== Positive-mode plasma metabolites in swine after blast polytrauma, hemorrhagic shock and REBOA in aortic Zone I or Zone III ==

Male Yorkshire swine received a complex blast injury combining blast brain injury, bilateral open femur fractures and severe hemorrhagic shock, and some also had resuscitative endovascular balloon occlusion of the aorta (REBOA). Sham animals were instrumented but not injured. REBOA was inflated in the last 30 minutes of shock, either high in the thoracic aorta (Zone I, which also stops flow to the abdominal organs) or in the infrarenal aorta (Zone III). Resuscitation used shed blood, and plasma was drawn at the end of shock and at 120 and 240 minutes afterward.

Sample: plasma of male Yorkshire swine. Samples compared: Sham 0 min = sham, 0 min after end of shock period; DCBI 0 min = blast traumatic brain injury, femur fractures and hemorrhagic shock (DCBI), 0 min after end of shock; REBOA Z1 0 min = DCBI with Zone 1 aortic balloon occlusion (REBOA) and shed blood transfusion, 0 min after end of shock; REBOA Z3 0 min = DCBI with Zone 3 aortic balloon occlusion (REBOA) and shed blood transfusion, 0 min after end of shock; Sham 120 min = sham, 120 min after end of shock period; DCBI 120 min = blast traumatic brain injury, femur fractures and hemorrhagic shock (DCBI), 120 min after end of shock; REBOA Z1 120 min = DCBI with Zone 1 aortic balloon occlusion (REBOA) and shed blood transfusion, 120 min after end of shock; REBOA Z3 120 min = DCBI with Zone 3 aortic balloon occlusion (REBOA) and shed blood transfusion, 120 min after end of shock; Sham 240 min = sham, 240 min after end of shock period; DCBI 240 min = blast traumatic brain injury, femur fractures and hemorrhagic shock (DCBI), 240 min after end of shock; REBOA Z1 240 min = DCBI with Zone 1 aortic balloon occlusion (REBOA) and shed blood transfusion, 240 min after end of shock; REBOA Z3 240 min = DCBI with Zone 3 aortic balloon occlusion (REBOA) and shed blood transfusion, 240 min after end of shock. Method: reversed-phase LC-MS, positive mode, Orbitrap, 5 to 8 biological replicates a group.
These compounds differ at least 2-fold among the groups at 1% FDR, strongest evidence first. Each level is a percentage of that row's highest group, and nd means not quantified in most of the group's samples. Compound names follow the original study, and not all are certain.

Name,Sham 0 min,DCBI 0 min,REBOA Z1 0 min,REBOA Z3 0 min,Sham 120 min,DCBI 120 min,REBOA Z1 120 min,REBOA Z3 120 min,Sham 240 min,DCBI 240 min,REBOA Z1 240 min,REBOA Z3 240 min
FA 16:1,7,31,100,18,7,4,11,4,8,4,7,4
CAR 4:0;DC,8,10,12,13,7,56,100,35,11,21,100,14
Hypoxanthine,16,76,82,100,20,42,76,46,19,30,37,27
Choline,23,81,65,100,24,38,70,45,25,35,63,37
Alanine,30,47,63,58,28,62,91,61,28,59,100,55
Glutamic acid,45,87,14,100,46,38,54,31,47,40,68,41
CAR 6:0,32,100,74,97,27,22,75,23,38,16,63,27
CAR 16:1,17,57,100,64,27,35,53,53,24,25,61,24
Spermidine,13,69,52,62,27,43,79,33,42,33,100,33
Indole,7,56,28,34,6,100,64,31,7,65,42,17
Biliverdin,21,30,84,16,20,88,94,73,20,95,100,93
Guanine,25,97,100,63,26,32,45,31,34,32,33,35
CAR 5:0,22,58,26,59,26,33,69,53,29,49,100,44
CAR 5:0;OH,16,42,21,58,16,31,79,38,20,29,100,38
CAR 4:0,28,100,31,77,28,40,83,19,18,28,49,20
Nicotinamide,35,58,50,75,38,76,100,78,29,70,98,49
Kynurenine,32,33,20,19,21,49,55,22,24,91,100,35
Dodecanedioic acid,35,100,59,77,33,58,62,46,21,36,68,26
CAR 8:0,25,70,75,100,33,36,95,36,38,33,63,33
Allantoic acid,34,42,25,34,40,57,100,48,45,63,86,62
CAR 12:0,28,62,78,78,26,54,100,84,32,38,92,35
Lysine,35,69,57,68,46,71,92,65,55,100,83,72
Ornithine,37,45,37,47,50,68,99,55,47,81,100,68
CAR 5:1,42,41,43,62,20,29,53,64,19,31,100,58
Aspartic acid,48,91,40,100,35,33,54,45,33,32,59,44
CAR 18:1,38,77,100,70,47,50,60,56,68,26,64,28
Cytosine,53,100,67,73,51,55,45,35,39,60,70,52
CAR 14:1,37,55,100,66,37,55,95,76,35,32,98,40
Cystathionine,26,59,49,100,24,53,42,92,40,61,74,65
Epinephrine,86,39,52,41,76,43,38,52,100,62,60,64
CAR 14:0,49,83,87,82,65,66,97,100,56,33,85,49
S1P,100,100,82,82,85,67,56,60,86,47,74,54

Hypoxanthine, a product of ATP breakdown in energy-starved tissue, climbs in all injured groups at the end of shock and then falls back, least so after Zone I occlusion. Several acylcarnitines, notably the C4 dicarboxylic species, peak at later times after Zone I occlusion, pointing to impaired mitochondrial metabolism. Biliverdin, a heme breakdown product, is higher in all injured groups than in shams at 120 and 240 minutes, which fits bleeding into fracture sites and transfusion.